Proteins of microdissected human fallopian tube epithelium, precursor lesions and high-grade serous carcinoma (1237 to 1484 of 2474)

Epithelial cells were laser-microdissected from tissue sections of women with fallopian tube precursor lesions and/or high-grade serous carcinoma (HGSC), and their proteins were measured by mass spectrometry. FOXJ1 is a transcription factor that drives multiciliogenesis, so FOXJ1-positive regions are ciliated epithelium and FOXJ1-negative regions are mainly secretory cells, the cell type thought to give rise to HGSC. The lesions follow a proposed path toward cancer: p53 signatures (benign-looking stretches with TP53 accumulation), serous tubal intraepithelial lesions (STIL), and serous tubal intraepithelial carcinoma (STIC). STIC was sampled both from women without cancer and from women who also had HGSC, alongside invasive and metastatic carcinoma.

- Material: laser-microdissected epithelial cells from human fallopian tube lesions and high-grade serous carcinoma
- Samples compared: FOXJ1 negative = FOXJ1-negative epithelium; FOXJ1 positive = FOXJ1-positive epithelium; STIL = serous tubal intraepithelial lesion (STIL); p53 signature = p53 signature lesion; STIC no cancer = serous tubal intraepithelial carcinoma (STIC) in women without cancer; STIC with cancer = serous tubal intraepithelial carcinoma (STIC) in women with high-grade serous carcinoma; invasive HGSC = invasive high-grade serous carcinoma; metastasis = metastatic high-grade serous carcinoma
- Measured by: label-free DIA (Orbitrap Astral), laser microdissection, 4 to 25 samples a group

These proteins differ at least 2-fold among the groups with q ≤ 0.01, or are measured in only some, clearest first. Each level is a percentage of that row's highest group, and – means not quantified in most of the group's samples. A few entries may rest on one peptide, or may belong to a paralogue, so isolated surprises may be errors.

Gene name,Name,FOXJ1 negative,FOXJ1 positive,STIL,p53 signature,STIC no cancer,STIC with cancer,invasive HGSC,metastasis
DSG2,Desmoglein-2,75,72,75,100,88,45,37,29
TNFAIP2,Tumor necrosis factor alpha-induced protein 2,52,26,56,43,67,100,81,87
PTGES3,Prostaglandin E synthase 3,59,100,47,55,46,47,68,79
RAB21,Ras-related protein Rab-21,74,46,81,100,62,72,73,87
ARPC5L,Actin-related protein 2/3 complex subunit 5-like protein,79,100,66,80,59,56,46,42
TUSC3,Dolichyl-diphosphooligosaccharide--protein glycosyltransferase subunit TUSC3,48,100,44,43,49,42,38,42
CEP83,Centrosomal protein of 83 kDa,38,100,–,–,–,–,–,46
PLTP,Phospholipid transfer protein,34,42,29,44,43,67,89,100
SERBP1,SERPINE1 mRNA-binding protein 1,66,50,100,77,78,79,63,66
DTX3,Probable E3 ubiquitin-protein ligase DTX3,–,100,–,25,–,–,42,47
CSNK1E,Casein kinase I isoform epsilon,60,100,50,60,40,40,46,35
CD82,CD82 antigen,100,61,45,55,65,27,83,32
ANK1,Ankyrin-1,100,96,99,92,78,50,48,45
SSR3,Translocon-associated protein subunit gamma,76,50,96,79,87,100,83,87
RAB4B,Ras-related protein Rab-4B,51,100,47,54,52,52,43,42
HGH1,Protein HGH1 homolog,51,41,65,87,97,72,100,75
ACAD8,"Isobutyryl-CoA dehydrogenase, mitochondrial",41,47,76,100,60,48,71,27
HIBCH,"3-hydroxyisobutyryl-CoA hydrolase, mitochondrial",63,100,75,96,53,58,53,34
BAIAP2,BAR/IMD domain-containing adapter protein 2,85,100,45,50,68,65,83,85
EPCAM,Epithelial cell adhesion molecule,99,100,79,84,60,69,58,49
CNPY2,Protein canopy homolog 2,47,39,49,63,43,74,75,100
UNG,Uracil-DNA glycosylase,52,37,75,56,63,94,85,100
CFAP43,Cilia- and flagella-associated protein 43,42,100,–,–,–,74,–,–
B4GALT4,"Beta-1,4-galactosyltransferase 4",61,100,42,40,45,35,47,32
PHF23,PHD finger protein 23,74,46,65,57,91,88,92,100
RSPH14,Radial spoke head 14 homolog,39,100,–,–,–,–,–,–
PAK1IP1,p21-activated protein kinase-interacting protein 1,54,33,70,68,86,91,100,86
LRPAP1,Alpha-2-macroglobulin receptor-associated protein,49,40,41,47,75,78,89,100
CDK11B,Cyclin-dependent kinase 11B,49,53,56,45,64,72,82,100
CLNS1A,Methylosome subunit pICln,54,42,60,54,68,93,100,76
PIH1D1,PIH1 domain-containing protein 1,62,100,51,50,53,49,62,61
ATP6V1B2,"V-type proton ATPase subunit B, brain isoform",80,100,65,81,74,51,52,47
XPC,DNA repair protein complementing XP-C cells,100,88,82,64,57,51,57,46
MUC16,Mucin-16,39,29,36,21,35,51,100,87
DEK,Protein DEK,57,48,76,71,75,88,90,100
PSAT1,Phosphoserine aminotransferase,74,21,89,33,71,96,100,94
MAP1S,Microtubule-associated protein 1S,62,41,90,75,69,63,100,52
CLYBL,"Citramalyl-CoA lyase, mitochondrial",62,40,100,55,43,42,52,20
MSN,Moesin,87,39,85,100,82,98,82,91
SYNE2,Nesprin-2,95,100,69,72,49,44,51,38
PCNA,Proliferating cell nuclear antigen,43,41,44,62,49,59,70,100
SMYD3,Histone-lysine N-methyltransferase SMYD3,59,100,66,62,41,52,46,74
TFAM,"Transcription factor A, mitochondrial",51,46,100,86,70,87,95,74
DGUOK,"Deoxyguanosine kinase, mitochondrial",55,100,71,61,59,42,59,27
TTC38,Tetratricopeptide repeat protein 38,81,100,88,63,42,40,44,31
SCRIB,Protein scribble homolog,73,47,78,90,100,72,92,65
OXLD1,Oxidoreductase-like domain-containing protein 1,58,100,41,48,38,61,72,28
CTSH,Pro-cathepsin H,60,100,50,42,35,27,28,26
DLG3,Disks large homolog 3,88,100,90,94,57,43,37,40
TRIM33,E3 ubiquitin-protein ligase TRIM33,54,49,71,62,93,100,93,94
ECHDC1,Ethylmalonyl-CoA decarboxylase,100,88,61,79,70,43,54,39
ZER1,Protein zer-1 homolog,67,100,50,47,46,52,58,47
CDV3,Protein CDV3 homolog,53,45,65,75,84,90,89,100
AR,Androgen receptor,73,–,100,62,54,32,45,37
KIDINS220,Kinase D-interacting substrate of 220 kDa,72,46,86,77,91,72,100,66
FOXK1,Forkhead box protein K1,62,47,100,81,75,55,88,81
C1GALT1C1,C1GALT1-specific chaperone 1,77,100,–,–,–,–,–,24
VPS25,Vacuolar protein-sorting-associated protein 25,100,94,50,64,68,57,63,51
MAST4,Microtubule-associated serine/threonine-protein kinase 4,83,81,70,100,42,43,45,44
PREB,Guanine nucleotide-exchange factor SEC12,73,48,91,84,67,100,83,92
COIL,Coilin,59,63,36,50,70,86,91,100
ARHGAP39,Rho GTPase-activating protein 39,52,100,–,44,60,45,54,49
TGFBI,Transforming growth factor-beta-induced protein ig-h3,50,27,37,35,17,22,85,100
GOLT1B,Vesicle transport protein GOT1B,39,36,37,48,60,75,45,100
SNAPC4,snRNA-activating protein complex subunit 4,59,100,57,–,56,44,55,76
PALM3,Paralemmin-3,56,25,49,53,100,66,66,48
KIFBP,KIF-binding protein,63,100,45,49,60,62,52,67
NDE1,Nuclear distribution protein nudE homolog 1,64,100,59,57,60,61,50,47
DUT,"Deoxyuridine 5'-triphosphate nucleotidohydrolase, mitochondrial",59,39,100,74,84,95,75,63
AP3B1,AP-3 complex subunit beta-1,92,87,87,100,64,57,48,57
DLAT,"Dihydrolipoyllysine-residue acetyltransferase component of pyruvate dehydrogenase complex, mitochondrial",56,100,58,68,58,56,60,45
FILIP1,Filamin-A-interacting protein 1,39,42,57,100,42,20,–,24
NUDT14,Uridine diphosphate glucose pyrophosphatase NUDT14,56,100,39,29,29,32,68,47
RFC3,Replication factor C subunit 3,54,42,65,60,60,84,88,100
TCF7,Transcription factor 7,50,100,62,32,58,55,61,68
RDH11,Retinol dehydrogenase 11,80,38,86,100,66,62,48,79
CFB,Complement factor B,38,31,61,27,42,100,98,80
METTL1,tRNA (guanine-N(7)-)-methyltransferase,69,34,72,71,91,83,100,89
RNMT,mRNA cap guanine-N(7) methyltransferase,48,44,50,59,80,85,100,87
DRC7,Dynein regulatory complex subunit 7,37,100,–,–,–,–,–,–
TMEM205,Transmembrane protein 205,72,34,100,64,42,43,34,65
GTPBP3,"5-taurinomethyluridine-[tRNA] synthase subunit GTPB3, mitochondrial",49,44,84,66,76,83,100,74
XPOT,Exportin-T,46,45,53,50,53,68,66,100
RHBDD2,Rhomboid domain-containing protein 2,62,100,–,–,22,81,71,66
FGA,Fibrinogen alpha chain,48,31,73,21,12,100,78,31
SLC25A33,Solute carrier family 25 member 33,67,100,81,63,52,49,39,45
PMVK,Phosphomevalonate kinase,88,40,79,76,100,59,82,76
DHX35,Probable ATP-dependent RNA helicase DHX35,48,41,53,61,72,72,100,80
SYNCRIP,Heterogeneous nuclear ribonucleoprotein Q,63,48,68,77,100,80,87,86
HBA1,Hemoglobin subunit alpha,25,21,100,26,11,27,14,10
SUGP2,SURP and G-patch domain-containing protein 2,56,100,55,44,41,41,57,52
GNL2,Nucleolar GTP-binding protein 2,46,38,47,50,56,89,56,100
SPRYD4,SPRY domain-containing protein 4,47,42,50,53,48,80,100,61
COQ9,"Ubiquinone biosynthesis protein COQ9, mitochondrial",55,44,100,81,75,60,62,38
PCCA,"Propionyl-CoA carboxylase alpha chain, mitochondrial",86,96,100,79,54,44,67,34
CCDC8,Coiled-coil domain-containing protein 8,84,89,55,100,39,48,55,44
PLCB4,"1-phosphatidylinositol 4,5-bisphosphate phosphodiesterase beta-4",67,100,35,55,35,38,37,41
TRAF3IP2,E3 ubiquitin ligase TRAF3IP2,98,100,97,99,44,52,38,37
NT5E,5'-nucleotidase,68,100,–,75,–,41,30,30
TCEAL5/TCEAL6/TCEAL3,Transcription elongation factor A protein-like 5,95,97,100,37,62,36,34,58
LIMS1,LIM and senescent cell antigen-like-containing domain protein 1,77,45,100,93,97,70,71,71
CLDN1,Claudin-1,98,39,100,77,51,–,23,19
ARMC10,Armadillo repeat-containing protein 10,58,50,100,91,96,93,80,64
EIF6,Eukaryotic translation initiation factor 6,54,48,59,48,59,69,82,100
CCDC59,Thyroid transcription factor 1-associated protein 26,43,31,41,40,42,72,75,100
THNSL1,Threonine synthase-like 1,52,50,93,100,99,61,83,40
PPFIBP1,Liprin-beta-1,41,–,44,55,54,73,79,100
ULK4,Serine/threonine-protein kinase ULK4,45,100,–,36,–,–,–,–
NAT1,Arylamine N-acetyltransferase 1,95,100,64,70,49,33,38,39
BAG2,BAG family molecular chaperone regulator 2,47,100,22,37,59,58,54,52
LMCD1,LIM and cysteine-rich domains protein 1,75,32,100,84,77,72,87,52
ATF7IP,Activating transcription factor 7-interacting protein 1,48,43,60,53,65,100,91,81
NOC3L,Nucleolar complex protein 3 homolog,77,46,87,59,87,86,97,100
INTS13,Integrator complex subunit 13,51,58,65,48,77,100,91,82
ODR4,Protein odr-4 homolog,88,68,100,96,49,72,57,56
P4HB,Protein disulfide-isomerase,55,38,35,38,48,73,49,100
CIMIP5,Ciliary microtubule inner protein 5,40,100,–,–,–,–,–,–
EHMT2,Histone-lysine N-methyltransferase EHMT2,53,50,60,44,63,100,91,88
ATL3,Atlastin-3,64,46,78,100,70,62,45,66
DHCR7,7-dehydrocholesterol reductase,46,–,79,80,100,59,48,77
LPGAT1,Acyl-CoA:lysophosphatidylglycerol acyltransferase 1,68,100,55,65,56,45,44,49
ERC1,ELKS/Rab6-interacting/CAST family member 1,70,44,86,81,84,100,93,74
TRAPPC11,Trafficking protein particle complex subunit 11,69,100,59,68,59,50,63,45
DSTN,Destrin,65,100,50,62,79,59,73,71
ZC3H15,Zinc finger CCCH domain-containing protein 15,50,43,61,69,83,100,69,55
PGAM5,"Serine/threonine-protein phosphatase PGAM5, mitochondrial",45,38,70,52,61,88,58,100
CNST,Consortin,59,100,61,69,29,59,42,52
CTH,Cystathionine gamma-lyase,69,100,63,48,58,29,34,37
SLC20A2,Sodium-dependent phosphate transporter 2,52,100,–,–,–,38,36,57
SENP3,Sentrin-specific protease 3,55,49,47,42,80,83,92,100
CHPT1,Cholinephosphotransferase 1,68,84,100,79,74,69,19,33
PCCB,"Propionyl-CoA carboxylase beta chain, mitochondrial",87,91,100,81,51,41,64,35
UNC93B1,Protein unc-93 homolog B1,62,89,48,54,47,64,39,100
RAB3D,Ras-related protein Rab-3D,73,33,70,74,87,100,86,84
GPD2,"Glycerol-3-phosphate dehydrogenase, mitochondrial",65,39,93,100,76,62,62,29
ARFIP1,Arfaptin-1,83,100,60,79,55,68,52,46
HOMEZ,Homeobox and leucine zipper protein Homez,67,41,77,60,78,80,100,75
NOP16,Nucleolar protein 16,70,43,99,90,83,92,89,100
SURF6,Surfeit locus protein 6,90,46,100,63,68,68,83,74
VASN,Vasorin,67,30,88,100,62,74,87,72
STX12,Syntaxin-12,88,100,82,91,74,51,43,42
STX2,Syntaxin-2,36,100,–,–,–,–,–,–
AIP,AH receptor-interacting protein,74,46,65,63,85,70,100,86
CYP51A1,Lanosterol 14-alpha demethylase,81,46,100,96,84,93,85,97
POLI,DNA polymerase iota,65,94,61,69,100,46,78,51
ACADSB,"Short/branched chain specific acyl-CoA dehydrogenase, mitochondrial",69,83,100,80,70,39,50,31
ESR1,Estrogen receptor,89,43,88,100,43,38,41,38
ARHGAP32,Rho GTPase-activating protein 32,83,100,60,68,61,50,55,52
ISCA1,"Iron-sulfur cluster assembly 1 homolog, mitochondrial",50,92,53,54,100,55,55,38
KIF6,Kinesin-like protein KIF6,43,100,–,–,–,–,–,–
WT1,Wilms tumor protein,93,40,100,88,97,85,92,52
ARHGEF1,Rho guanine nucleotide exchange factor 1,73,45,67,72,82,79,100,83
REXO4,RNA exonuclease 4,49,32,66,37,61,72,91,100
DOP1B,Protein DOP1B,61,100,44,70,70,61,56,62
ABCB6,ATP-binding cassette sub-family B member 6,53,100,58,47,42,43,50,66
TACC1,Transforming acidic coiled-coil-containing protein 1,100,89,91,97,59,50,50,44
ARSD,Arylsulfatase D,100,94,81,92,52,48,51,54
CLK4,Dual specificity protein kinase CLK4,41,100,44,29,57,64,49,58
ACOT8,Acyl-coenzyme A thioesterase 8,40,68,45,42,100,73,78,74
CASP6,Caspase-6,42,48,30,57,76,100,62,50
CFAP91,Cilia- and flagella-associated protein 91,45,100,–,–,–,–,–,–
RAB36,Ras-related protein Rab-36,–,100,–,–,–,43,–,–
CFAP45,Cilia- and flagella-associated protein 45,44,100,–,–,–,–,–,–
HACD2,Very-long-chain (3R)-3-hydroxyacyl-CoA dehydratase 2,56,42,85,68,63,76,80,100
SLX9,Ribosome biogenesis protein SLX9 homolog,52,46,73,40,89,91,100,82
CCDC86,Coiled-coil domain-containing protein 86,56,35,70,52,66,48,64,100
CDKN2A,Cyclin-dependent kinase inhibitor 2A,–,–,–,26,36,100,69,100
ACADS,"Short-chain specific acyl-CoA dehydrogenase, mitochondrial",80,100,66,85,73,57,44,25
SPG21,Maspardin,59,100,48,52,52,78,67,71
NIPSNAP3A,Protein NipSnap homolog 3A,82,95,100,93,98,70,56,33
MTARC2,Mitochondrial amidoxime reducing component 2,67,100,86,62,27,84,34,29
CLTA,Clathrin light chain A,73,100,47,49,61,81,66,56
TMEM245,Transmembrane protein 245,97,74,100,75,49,55,55,43
ZNF148,Zinc finger protein 148,69,46,85,81,81,98,100,87
ARHGAP26,Rho GTPase-activating protein 26,100,51,74,84,82,48,43,31
GLRX5,"Glutaredoxin-related protein 5, mitochondrial",54,46,73,72,73,100,89,68
ACSL5,Long-chain-fatty-acid--CoA ligase 5,84,59,93,100,87,51,38,29
HSPE1,"10 kDa heat shock protein, mitochondrial",49,63,90,98,99,85,100,56
PLSCR4,Phospholipid scramblase 4,100,94,95,83,61,42,54,67
CSPP1,Centrosome and spindle pole-associated protein 1,50,100,–,–,–,36,53,–
SLC39A10,Zinc transporter ZIP10,73,37,87,100,96,47,78,45
FYCO1,FYVE and coiled-coil domain-containing protein 1,80,100,56,75,50,63,62,49
DNASE2,Deoxyribonuclease-2-alpha,39,56,38,39,82,61,82,100
SHPK,Sedoheptulokinase,100,61,43,68,45,55,60,36
MGST3,"Glutathione S-transferase 3, mitochondrial",60,100,74,61,76,56,58,42
DHCR24,Delta(24)-sterol reductase,18,–,35,19,36,100,44,80
RSL24D1,Probable ribosome biogenesis protein RLP24,68,38,83,44,81,89,86,100
AGO3,Protein argonaute-3,71,39,92,100,62,66,83,93
RSAD2,S-adenosylmethionine-dependent nucleotide dehydratase RSAD2,75,23,100,67,34,65,73,97
CEP170,Centrosomal protein of 170 kDa,63,100,51,68,76,43,46,71
ATP6AP1,V-type proton ATPase subunit S1,59,100,61,59,49,53,48,69
P4HA2,Prolyl 4-hydroxylase subunit alpha-2,39,50,28,40,51,36,46,100
STAT1,Signal transducer and activator of transcription 1-alpha/beta,30,30,32,26,45,100,61,62
HIKESHI,Protein Hikeshi,40,37,64,44,76,66,93,100
CXXC5,CXXC-type zinc finger protein 5,57,33,48,58,39,54,74,100
TRIOBP,TRIO and F-actin-binding protein,90,100,74,78,62,67,48,57
EFHD2,EF-hand domain-containing protein D2,63,100,55,56,70,42,58,48
PDZD8,PDZ domain-containing protein 8,61,100,59,52,59,49,46,62
DIAPH2,Protein diaphanous homolog 2,73,58,100,66,64,45,42,33
PRKAR1A,cAMP-dependent protein kinase type I-alpha regulatory subunit,71,46,69,71,100,78,67,54
COPS7B,COP9 signalosome complex subunit 7b,82,47,97,74,81,100,95,81
NUP153,Nuclear pore complex protein Nup153,50,60,60,60,75,76,69,100
LAMA5,Laminin subunit alpha-5,96,36,54,60,38,44,100,65
HSPB1,Heat shock protein beta-1,74,100,82,77,61,36,40,40
PHPT1,14 kDa phosphohistidine phosphatase,100,68,92,86,49,63,57,21
SLC25A14,Brain mitochondrial carrier protein 1,69,100,–,38,38,49,52,–
PRR4,Proline-rich protein 4,31,33,100,40,74,58,38,46
FKBP11,Peptidyl-prolyl cis-trans isomerase FKBP11,100,40,72,39,55,31,42,28
NUDT5,ADP-sugar pyrophosphatase,45,87,49,43,73,72,56,100
DNMT3A,DNA (cytosine-5)-methyltransferase 3A,29,23,26,45,45,81,85,100
DGKZ,Diacylglycerol kinase zeta,45,100,–,47,–,40,–,59
ALG12,"Dol-P-Man:Man(7)GlcNAc(2)-PP-Dol alpha-1,6-mannosyltransferase",100,72,64,68,35,66,40,41
SUB1,Activated RNA polymerase II transcriptional coactivator p15,40,38,49,42,63,78,67,100
FGGY,FGGY carbohydrate kinase domain-containing protein,76,100,72,71,54,35,47,48
BRD4,Bromodomain-containing protein 4,57,48,64,58,75,83,100,86
DNAJC9,DnaJ homolog subfamily C member 9,67,49,69,69,89,98,100,92
PSME3,Proteasome activator complex subunit 3,63,78,42,62,65,69,84,100
FBLN1,Fibulin-1,43,22,31,40,15,23,49,100
ARPC1B,Actin-related protein 2/3 complex subunit 1B,81,40,75,96,95,100,80,85
SHANK2,SH3 and multiple ankyrin repeat domains protein 2,74,100,59,86,57,31,–,34
UPRT,Uracil phosphoribosyltransferase homolog,77,100,75,76,53,46,39,41
TALDO1,Transaldolase,73,75,100,79,58,28,40,72
MCMBP,Mini-chromosome maintenance complex-binding protein,45,46,51,41,64,57,78,100
SPTBN1,"Spectrin beta chain, non-erythrocytic 1",82,100,81,71,55,77,72,49
EEFSEC,Selenocysteine-specific elongation factor,83,49,81,75,79,100,98,75
ZNF385A,Zinc finger protein 385A,–,100,–,–,–,45,36,33
CDK2,Cyclin-dependent kinase 2,38,28,42,31,80,81,83,100
TDP1,Tyrosyl-DNA phosphodiesterase 1,53,100,70,43,59,93,68,63
REEP5,Receptor expression-enhancing protein 5,91,85,100,93,67,74,38,48
DNAI4,Dynein axonemal intermediate chain 4,85,100,–,70,–,–,–,26
C4B,Complement C4-B,59,72,70,29,26,100,77,57
MPZL2,Myelin protein zero-like protein 2,62,36,55,100,75,47,36,27
SNX4,Sorting nexin-4,70,100,60,73,78,63,47,53
GFPT1,Glutamine--fructose-6-phosphate aminotransferase [isomerizing] 1,65,96,39,56,53,91,100,64
SRFBP1,Serum response factor-binding protein 1,63,42,100,78,79,81,67,87
GSTA1,Glutathione S-transferase A1,38,100,–,–,–,–,–,–
NUDT19,Acyl-coenzyme A diphosphatase NUDT19,43,46,55,69,83,100,90,75
IDNK,Probable gluconokinase,49,100,27,–,–,–,40,–
CENPV,Centromere protein V,67,29,79,70,42,21,100,26
CTSS,Cathepsin S,59,100,30,38,46,32,53,28
APMAP,Adipocyte plasma membrane-associated protein,68,47,100,79,70,72,86,97
HMGA2,High mobility group protein HMGI-C,24,68,34,23,19,100,87,37
PUSL1,tRNA pseudouridine synthase-like 1,46,100,–,42,–,43,75,48
PDLIM1,PDZ and LIM domain protein 1,65,100,42,62,61,40,34,32
AK4,"Adenylate kinase 4, mitochondrial",58,37,89,70,68,61,88,100
CUTA,Protein CutA,64,49,97,67,100,88,94,99
KIF19,Kinesin-like protein KIF19,42,100,–,–,–,–,–,–
LPCAT1,Lysophosphatidylcholine acyltransferase 1,30,–,27,34,53,100,44,73